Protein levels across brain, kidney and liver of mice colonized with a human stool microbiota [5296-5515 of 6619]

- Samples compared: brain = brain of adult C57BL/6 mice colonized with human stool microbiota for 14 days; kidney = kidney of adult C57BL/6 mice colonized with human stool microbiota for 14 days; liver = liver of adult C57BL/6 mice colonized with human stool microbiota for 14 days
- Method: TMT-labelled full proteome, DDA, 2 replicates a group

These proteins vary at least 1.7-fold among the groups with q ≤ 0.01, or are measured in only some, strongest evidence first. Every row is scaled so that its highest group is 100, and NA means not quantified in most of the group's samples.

- Plekhb2 (Pleckstrin homology domain-containing family B member 2)	brain = 69, kidney = 100, liver = 49
- Mrpl12 (Large ribosomal subunit protein bL12m)	brain = 50, kidney = 100, liver = 97
- Yae1d1 (Yae1 domain-containing 1)	brain = 50, kidney = 70, liver = 100
- Cmc1 (COX assembly mitochondrial protein homolog)	brain = 43, kidney = 100, liver = 61
- Dync2h1 (Cytoplasmic dynein 2 heavy chain 1)	brain = 90, kidney = 100, liver = 50
- Hnrnph3 (Heterogeneous nuclear ribonucleoprotein H3)	brain = 100, kidney = 69, liver = 50
- Mroh7 (Maestro heat-like repeat-containing protein family member 7)	brain = 45, kidney = 58, liver = 100
- Plekha8 (Pleckstrin homology domain-containing family A member 8)	brain = 50, kidney = 100, liver = 71
- Fastkd5 (FAST kinase domain-containing protein 5, mitochondrial)	brain = 50, kidney = 93, liver = 100
- Kirrel3 (Kin of IRRE-like protein 3)	brain = 100, kidney = 44, liver = 45
- Fam120c (Constitutive coactivator of PPAR-gamma-like protein 2)	brain = 100, kidney = 66, liver = 49
- Rasip1 (Ras-interacting protein 1)	brain = 50, kidney = 100, liver = 98
- Cptp (Ceramide-1-phosphate transfer protein)	brain = 100, kidney = 50, liver = 61
- Phf1 (PHD finger protein 1)	brain = 60, kidney = 32, liver = 100
- Rasal2 (RAS protein activator-like 2)	brain = 100, kidney = 46, liver = 43
- Usp12 (Ubiquitin carboxyl-terminal hydrolase 12)	brain = 100, kidney = 64, liver = 43
- Mrpl21 (Large ribosomal subunit protein bL21m)	brain = 50, kidney = 100, liver = 87
- Agfg2 (Arf-GAP domain and FG repeat-containing protein 2)	brain = 100, kidney = 50, liver = 64
- N4bp2l1 (NEDD4-binding protein 2-like 1)	brain = 63, kidney = 50, liver = 100
- Daam2 (Disheveled-associated activator of morphogenesis 2)	brain = 100, kidney = 50, liver = 59
- Dctn3 (Dynactin subunit 3)	brain = 100, kidney = 67, liver = 50
- Cdh5 (Cadherin-5)	brain = 50, kidney = 100, liver = 73
- Mrpl42 (Large ribosomal subunit protein mL42)	brain = 50, kidney = 100, liver = 83
- Capn5 (Calpain-5)	brain = 100, kidney = 48, liver = 43
- Sec23b (Protein transport protein Sec23B)	brain = 50, kidney = 95, liver = 100
- Nfs1 (Cysteine desulfurase)	brain = 50, kidney = 100, liver = 66
- Bbs4 (BBSome complex member BBS4)	brain = 100, kidney = 72, liver = 50
- Myh11 (Myosin-11)	brain = 50, kidney = 100, liver = 56
- Jpt2 (Jupiter microtubule associated homolog 2)	brain = 51, kidney = 100, liver = 97
- Cgrrf1 (Cell growth regulator with RING finger domain protein 1)	brain = 50, kidney = 77, liver = 100
- Pdss2 (All trans-polyprenyl-diphosphate synthase PDSS2)	brain = 45, kidney = 100, liver = 69
- Rassf2 (Ras association domain-containing protein 2)	brain = 100, kidney = 45, liver = 45
- Map3k2 (Mitogen-activated protein kinase kinase kinase 2)	brain = 50, kidney = 100, liver = 87
- Cldnd1 (Claudin domain-containing protein 1)	brain = 100, kidney = 59, liver = 50
- Sat2 (Thialysine N-epsilon-acetyltransferase)	brain = 50, kidney = 98, liver = 100
- Nfatc3 (Nuclear factor of activated T-cells, cytoplasmic 3)	brain = 45, kidney = 74, liver = 100
- Jph1 (Junctophilin-1)	brain = 100, kidney = 58, liver = 50
- Chchd3 (MICOS complex subunit Mic19)	brain = 50, kidney = 100, liver = 55
- Yme1l1 (ATP-dependent zinc metalloprotease YME1L1)	brain = 50, kidney = 100, liver = 77
- Smyd3 (Histone-lysine N-methyltransferase SMYD3)	brain = 100, kidney = 50, liver = 59
- Ppp5c (Serine/threonine-protein phosphatase 5)	brain = 100, kidney = 53, liver = 51
- Naip2 (Baculoviral IAP repeat-containing protein 1b)	brain = 50, kidney = 65, liver = 100
- Golt1b (Vesicle transport protein GOT1B)	brain = 100, kidney = 81, liver = 43
- Mgat5b (Alpha-1,6-mannosylglycoprotein 6-beta-N-acetylglucosaminyltransferase B)	brain = 100, kidney = 66, liver = 48
- Tmed1 (Transmembrane emp24 domain-containing protein 1)	brain = 50, kidney = 100, liver = 79
- Cacna1h (Voltage-dependent T-type calcium channel subunit alpha-1H)	brain = 100, kidney = 51, liver = 51
- Sipa1l3 (Signal-induced proliferation-associated 1-like protein 3)	brain = 100, kidney = 61, liver = 50
- Dnajc19 (Mitochondrial import inner membrane translocase subunit TIM14)	brain = 50, kidney = 100, liver = 92
- Eif5b (Eukaryotic translation initiation factor 5B)	brain = 50, kidney = 77, liver = 100
- Mid2 (Probable E3 ubiquitin-protein ligase MID2)	brain = 100, kidney = 72, liver = 50
- Arl4c (ADP-ribosylation factor-like protein 4C)	brain = 100, kidney = 67, liver = 50
- Cby1 (Protein chibby homolog 1)	brain = 100, kidney = 67, liver = 50
- Mtmr4 (Phosphatidylinositol-3,5-bisphosphate 3-phosphatase MTMR4)	brain = 100, kidney = 55, liver = 51
- Mrpl41 (Large ribosomal subunit protein mL41)	brain = 50, kidney = 100, liver = 92
- Dcaf8 (DDB1- and CUL4-associated factor 8)	brain = 50, kidney = 84, liver = 100
- Znf431 (Zinc finger protein 431)	brain = 49, kidney = 100, liver = 98
- Nubp2 (Cytosolic Fe-S cluster assembly factor NUBP2)	brain = 50, kidney = 86, liver = 100
- Arel1 (Apoptosis-resistant E3 ubiquitin protein ligase 1)	brain = 100, kidney = 50, liver = 62
- Sdc2 (Syndecan-2)	brain = 100, kidney = 98, liver = 50
- Zranb2 (Zinc finger Ran-binding domain-containing protein 2)	brain = 100, kidney = 57, liver = 45
- Spon2 (Spondin-2)	brain = 48, kidney = 75, liver = 100
- Klhl29 (Kelch-like protein 29)	brain = 100, kidney = 50, liver = 82
- Luzp1 (Leucine zipper protein 1)	brain = 100, kidney = 68, liver = 50
- Znf516 (Zinc finger protein 516)	brain = 100, kidney = 54, liver = 51
- Pacsin3 (Protein kinase C and casein kinase II substrate protein 3)	brain = 50, kidney = 62, liver = 100
- Tpgs1 (Tubulin polyglutamylase complex subunit 1)	brain = 100, kidney = 47, liver = 56
- Pcyt1b (Choline-phosphate cytidylyltransferase B)	brain = 100, kidney = 50, liver = 62
- Plekhg5 (Pleckstrin homology domain-containing family G member 5)	brain = 100, kidney = 71, liver = 50
- Rhot2 (Mitochondrial Rho GTPase 2)	brain = 50, kidney = 100, liver = 66
- Csnk2a1 (Casein kinase II subunit alpha)	brain = 100, kidney = 51, liver = 55
- Nr1h3 (Oxysterols receptor LXR-alpha)	brain = 49, kidney = 70, liver = 100
- Ascc3 (Activating signal cointegrator 1 complex subunit 3)	brain = 50, kidney = 69, liver = 100
- Angel2 (Protein angel homolog 2)	brain = 50, kidney = 62, liver = 100
- Hspb1 (Heat shock protein beta-1)	brain = 61, kidney = 100, liver = 50
- Tsc22d3 (TSC22 domain family protein 3)	brain = 100, kidney = 50, liver = 82
- Tmem150a (Transmembrane protein 150A)	brain = 35, kidney = 100, liver = 98
- Wars2 (Tryptophan--tRNA ligase, mitochondrial)	brain = 53, kidney = 100, liver = 51
- Fh (Fumarate hydratase, mitochondrial)	brain = 50, kidney = 100, liver = 85
- Wdr53 (WD repeat-containing protein 53)	brain = 49, kidney = 74, liver = 100
- Plxnd1 (Plexin-D1)	brain = 100, kidney = 51, liver = 52
- Vamp5 (Vesicle-associated membrane protein 5)	brain = 50, kidney = 100, liver = 58
- Zmat3 (Zinc finger matrin-type protein 3)	brain = 100, kidney = 61, liver = 50
- Cdh10 (Cadherin-10)	brain = 100, kidney = 48, liver = 49
- Coq6 (Ubiquinone biosynthesis monooxygenase COQ6, mitochondrial)	brain = 50, kidney = 83, liver = 100
- Mrpl20 (Large ribosomal subunit protein bL20m)	brain = 50, kidney = 100, liver = 79
- Bysl (Bystin)	brain = 50, kidney = 70, liver = 100
- Armc10 (Armadillo repeat-containing protein 10)	brain = 100, kidney = 81, liver = 50
- Plscr2 (Phospholipid scramblase 2)	brain = 46, kidney = 100, liver = 50
- Btf3l4 (Transcription factor BTF3 homolog 4)	brain = 50, kidney = 81, liver = 100
- Exoc3l4 (Exocyst complex component 3-like protein 4)	brain = 69, kidney = 100, liver = 49
- Rad23b (UV excision repair protein RAD23 homolog B)	brain = 72, kidney = 50, liver = 100
- Kank1 (KN motif and ankyrin repeat domains 1)	brain = 50, kidney = 83, liver = 100
- Gys1 (Glycogen [starch] synthase, muscle)	brain = 73, kidney = 100, liver = 50
- Epha5 (Ephrin type-A receptor 5)	brain = 100, kidney = 78, liver = 50
- Spta1 (Spectrin alpha chain, erythrocytic 1)	brain = 44, kidney = 100, liver = 84
- Myl6 (Myosin light polypeptide 6)	brain = 51, kidney = 100, liver = 54
- Nop9 (Nucleolar protein 9)	brain = 50, kidney = 82, liver = 100
- Kctd9 (BTB/POZ domain-containing protein KCTD9)	brain = 50, kidney = 92, liver = 100
- Rab2a (Ras-related protein Rab-2A)	brain = 100, kidney = 53, liver = 51
- Itgam (Integrin alpha-M)	brain = 100, kidney = 51, liver = 52
- Rapgef1 (Rap guanine nucleotide exchange factor (GEF) 1)	brain = 100, kidney = 50, liver = 61
- Ccdc51 (Mitochondrial potassium channel)	brain = 51, kidney = 100, liver = 86
- Cept1 (Choline/ethanolaminephosphotransferase 1)	brain = 50, kidney = 61, liver = 100
- Palmd (Palmdelphin)	brain = 64, kidney = 50, liver = 100
- Nhp2 (H/ACA ribonucleoprotein complex subunit 2)	brain = 49, kidney = 67, liver = 100
- Bet1l (BET1-like protein)	brain = 51, kidney = 52, liver = 100
- Shq1 (Protein SHQ1 homolog)	brain = 100, kidney = 97, liver = 51
- Pgp (Glycerol-3-phosphate phosphatase)	brain = 100, kidney = 51, liver = 53
- Gla (Alpha-galactosidase A)	brain = 92, kidney = 51, liver = 100
- Mknk2 (MAP kinase-interacting serine/threonine-protein kinase 2)	brain = 51, kidney = 83, liver = 100
- Ell (RNA polymerase II elongation factor ELL)	brain = 51, kidney = 60, liver = 100
- H3f4 (Histone H3)	brain = 49, kidney = 100, liver = 53
- Rgcc (Regulator of cell cycle RGCC)	brain = 70, kidney = 100, liver = 47
- Mrpl24 (Large ribosomal subunit protein uL24m)	brain = 51, kidney = 100, liver = 89
- QNG1 (Queuosine 5'-phosphate N-glycosylase/hydrolase)	brain = 51, kidney = 86, liver = 100
- Ang (Angiogenin)	brain = 39, kidney = 83, liver = 100
- Zbtb20 (Zinc finger and BTB domain-containing protein 20)	brain = 50, kidney = 91, liver = 100
- Nuak2 (NUAK family SNF1-like kinase 2)	brain = 49, kidney = 100, liver = 83
- Bmpr1a (Bone morphogenetic protein receptor type-1A)	brain = 100, kidney = 49, liver = 58
- Tes (Testin)	brain = 55, kidney = 100, liver = 51
- Kctd6 (BTB/POZ domain-containing protein KCTD6)	brain = 100, kidney = 56, liver = 47
- Syne2 (Nesprin-2)	brain = 51, kidney = 100, liver = 51
- Cant1 (Soluble calcium-activated nucleotidase 1)	brain = 51, kidney = 79, liver = 100
- Man1c1 (alpha-1,2-Mannosidase)	brain = 100, kidney = 50, liver = 53
- Zbtb8os (Protein archease)	brain = 51, kidney = 84, liver = 100
- Itgax (Integrin alpha-X)	brain = 100, kidney = 55, liver = 49
- Cpa3 (Mast cell carboxypeptidase A)	brain = 48, kidney = 100, liver = 83
- Tmem88 (Transmembrane protein 88)	brain = 50, kidney = 100, liver = 71
- Cfap300 (Cilia- and flagella-associated protein 300)	brain = 100, kidney = 61, liver = 51
- Blvra (Biliverdin reductase A)	brain = 52, kidney = 100, liver = 51
- Arhgef11 (Rho guanine nucleotide exchange factor (GEF) 11)	brain = 100, kidney = 51, liver = 57
- Gal3st1 (Galactosylceramide sulfotransferase)	brain = 50, kidney = 100, liver = 80
- Bloc1s5 (Biogenesis of lysosome-related organelles complex 1 subunit 5)	brain = 50, kidney = 100, liver = 67
- Sar1a (Small COPII coat GTPase SAR1A)	brain = 100, kidney = 50, liver = 71
- Etf1 (Eukaryotic peptide chain release factor subunit 1)	brain = 51, kidney = 78, liver = 100
- Jcad (Junctional cadherin 5-associated protein)	brain = 100, kidney = 60, liver = 51
- Usp1 (Ubiquitin carboxyl-terminal hydrolase 1)	brain = 51, kidney = 81, liver = 100
- Cldn5 (Claudin-5)	brain = 100, kidney = 60, liver = 51
- Itpr2 (Inositol 1,4,5-trisphosphate-gated calcium channel ITPR2)	brain = 51, kidney = 83, liver = 100
- Akr1b10 (Aldo-keto reductase family 1, member B10 (aldose reductase))	brain = 66, kidney = 100, liver = 48
- Rnf139 (E3 ubiquitin-protein ligase RNF139)	brain = 51, kidney = 100, liver = 93
- Cyp2j13 (Cytochrome P450, family 2, subfamily j, polypeptide 13)	brain = 43, kidney = 100, liver = 54
- Mki67 (Proliferation marker protein Ki-67)	brain = 51, kidney = 60, liver = 100
- Rad54l2 (Helicase ARIP4)	brain = 51, kidney = 67, liver = 100
- Rcl1 (RNA 3'-terminal phosphate cyclase-like protein)	brain = 51, kidney = 72, liver = 100
- Pusl1 (tRNA pseudouridine synthase-like 1)	brain = 51, kidney = 89, liver = 100
- Lias (Lipoyl synthase, mitochondrial)	brain = 51, kidney = 87, liver = 100
- Prkab1 (5'-AMP-activated protein kinase subunit beta-1)	brain = 51, kidney = 73, liver = 100
- Ttc5 (Tetratricopeptide repeat protein 5)	brain = 100, kidney = 51, liver = 56
- Fbxl18 (F-box and leucine-rich repeat protein 18)	brain = 100, kidney = 54, liver = 51
- Nwd1 (NACHT domain- and WD repeat-containing protein 1)	brain = 100, kidney = 50, liver = 60
- Tinf2 (TERF1-interacting nuclear factor 2)	brain = 47, kidney = 100, liver = 61
- Nacc1 (Nucleus accumbens-associated protein 1)	brain = 100, kidney = 76, liver = 51
- Cwc27 (Spliceosome-associated protein CWC27 homolog)	brain = 57, kidney = 51, liver = 100
- Mob4 (MOB-like protein phocein)	brain = 100, kidney = 46, liver = 46
- Carnmt1 (Carnosine N-methyltransferase)	brain = 51, kidney = 88, liver = 100
- Cbx5 (Chromobox protein homolog 5)	brain = 100, kidney = 72, liver = 51
- Nt5c3b (7-methylguanosine phosphate-specific 5'-nucleotidase)	brain = 100, kidney = 51, liver = 54
- Actn1 (Alpha-actinin-1)	brain = 100, kidney = 61, liver = 51
- Rps6kb1 (Ribosomal protein S6 kinase beta-1)	brain = 100, kidney = 51, liver = 71
- Smap1 (Stromal membrane-associated protein 1)	brain = 100, kidney = 79, liver = 51
- Mtrfr (Mitochondrial translation release factor in rescue)	brain = 51, kidney = 55, liver = 100
- Ap1s2 (AP-1 complex subunit sigma-2)	brain = 100, kidney = 45, liver = 52
- Serpinb1a (Leukocyte elastase inhibitor A)	brain = 100, kidney = 58, liver = 41
- Prkcq (Protein kinase C theta type)	brain = 100, kidney = 82, liver = 51
- Vat1 (Synaptic vesicle membrane protein VAT-1 homolog)	brain = 100, kidney = 68, liver = 51
- Snx25 (Sorting nexin-25)	brain = 100, kidney = 51, liver = 55
- Ykt6 (Synaptobrevin homolog YKT6)	brain = 100, kidney = 62, liver = 51
- Bpgm (Bisphosphoglycerate mutase)	brain = 46, kidney = 100, liver = 84
- Sgsm3 (Small G protein signaling modulator 3)	brain = 100, kidney = 51, liver = 62
- Ckm (Creatine kinase M-type)	brain = 100, kidney = 37, liver = 97
- Chuk (Inhibitor of nuclear factor kappa-B kinase subunit alpha)	brain = 52, kidney = 97, liver = 100
- Rab36 (Ras-related protein Rab-36)	brain = 100, kidney = 71, liver = 50
- Tmem151a (Transmembrane protein 151A)	brain = 100, kidney = 50, liver = 51
- Ttyh2 (Protein tweety homolog 2)	brain = 56, kidney = 100, liver = 51
- Chmp7 (Charged multivesicular body protein 7)	brain = 100, kidney = 52, liver = 53
- Atg16l2 (Protein Atg16l2)	brain = 49, kidney = 87, liver = 100
- Otulinl (Inactive ubiquitin thioesterase OTULINL)	brain = 100, kidney = 51, liver = 67
- Smim22 (Small integral membrane protein 22)	brain = 42, kidney = 100, liver = 68
- Mycbp2 (E3 ubiquitin-protein ligase MYCBP2)	brain = 100, kidney = 56, liver = 51
- Dync2i2 (Cytoplasmic dynein 2 intermediate chain 2)	brain = 100, kidney = 76, liver = 51
- Ndufb11 (NADH dehydrogenase [ubiquinone] 1 beta subcomplex subunit 11, mitochondrial)	brain = 56, kidney = 100, liver = 51
- Pex39 (Peroxisomal biogenesis factor 39)	brain = 50, kidney = 92, liver = 100
- Mvb12a (Multivesicular body subunit 12A)	brain = 51, kidney = 62, liver = 100
- Pcdhgc3 (Protocadherin gamma C3)	brain = 100, kidney = 52, liver = 52
- Serpinb9g (NK21B)	brain = 51, kidney = 100, liver = 64
- Samd14 (Sterile alpha motif domain-containing protein 14)	brain = 100, kidney = 52, liver = 93
- Tor4a (Torsin-4A)	brain = 51, kidney = 100, liver = 87
- Ets1 (Protein C-ets-1)	brain = 52, kidney = 100, liver = 93
- Masp1 (Mannan-binding lectin serine protease 1)	brain = 51, kidney = 100, liver = 91
- Crip1 (Cysteine-rich protein 1)	brain = 49, kidney = 91, liver = 100
- Tbc1d2b (TBC1 domain family member 2B)	brain = 51, kidney = 86, liver = 100
- Gm3839 (Glyceraldehyde-3-phosphate dehydrogenase)	brain = 100, kidney = 60, liver = 33
- Wdr90 (WD repeat-containing protein 90)	brain = 52, kidney = 94, liver = 100
- Ddx39a (ATP-dependent RNA helicase DDX39A)	brain = 52, kidney = 96, liver = 100
- Trim25 (E3 ubiquitin/ISG15 ligase TRIM25)	brain = 50, kidney = 92, liver = 100
- Celsr2 (Cadherin EGF LAG seven-pass G-type receptor 2)	brain = 100, kidney = 62, liver = 51
- Ntaq1 (Protein N-terminal glutamine amidohydrolase)	brain = 100, kidney = 51, liver = 66
- Tmem243 (Transmembrane protein 243, mitochondrial)	brain = 51, kidney = 73, liver = 100
- Slfn5 (Schlafen family member 5)	brain = 51, kidney = 100, liver = 63
- Kcnh3 (Voltage-gated inwardly rectifying potassium channel KCNH3)	brain = 100, kidney = 51, liver = 63
- Cebpg (CCAAT/enhancer-binding protein gamma)	brain = 52, kidney = 55, liver = 100
- Eef1b (Elongation factor 1-beta)	brain = 56, kidney = 52, liver = 100
- Taldo1 (Transaldolase)	brain = 51, kidney = 100, liver = 73
- Robo1 (Roundabout homolog 1)	brain = 100, kidney = 51, liver = 58
- Slc4a2 (Anion exchange protein 2)	brain = 100, kidney = 88, liver = 51
- Fbxl8 (F-box/LRR-repeat protein 8)	brain = 52, kidney = 99, liver = 100
- Chm (Rab proteins geranylgeranyltransferase component A 1)	brain = 100, kidney = 52, liver = 54
- Dcdc2 (Doublecortin domain-containing protein 2)	brain = 100, kidney = 52, liver = 53
- Rcbtb1 (RCC1 and BTB domain-containing protein 1)	brain = 67, kidney = 51, liver = 100
- Cd109 (CD109 antigen)	brain = 100, kidney = 78, liver = 49
- Alox12 (Polyunsaturated fatty acid lipoxygenase ALOX12)	brain = 50, kidney = 99, liver = 100
- Tbc1d13 (TBC1 domain family member 13)	brain = 55, kidney = 100, liver = 52
- Pik3cd (Phosphatidylinositol 4,5-bisphosphate 3-kinase catalytic subunit delta isoform)	brain = 100, kidney = 50, liver = 73
- Slc25a5 (ADP/ATP translocase 2)	brain = 77, kidney = 100, liver = 51
- Pla2g4c (Cytosolic phospholipase A2 gamma)	brain = 52, kidney = 42, liver = 100
- Rrp1b (Ribosomal RNA processing protein 1 homolog B)	brain = 51, kidney = 75, liver = 100
- Ube2v1 (Ubiquitin-conjugating enzyme E2 variant 1)	brain = 100, kidney = 52, liver = 56
- Gde1 (Glycerophosphodiester phosphodiesterase 1)	brain = 100, kidney = 57, liver = 52
- Phb1 (Prohibitin 1)	brain = 51, kidney = 83, liver = 100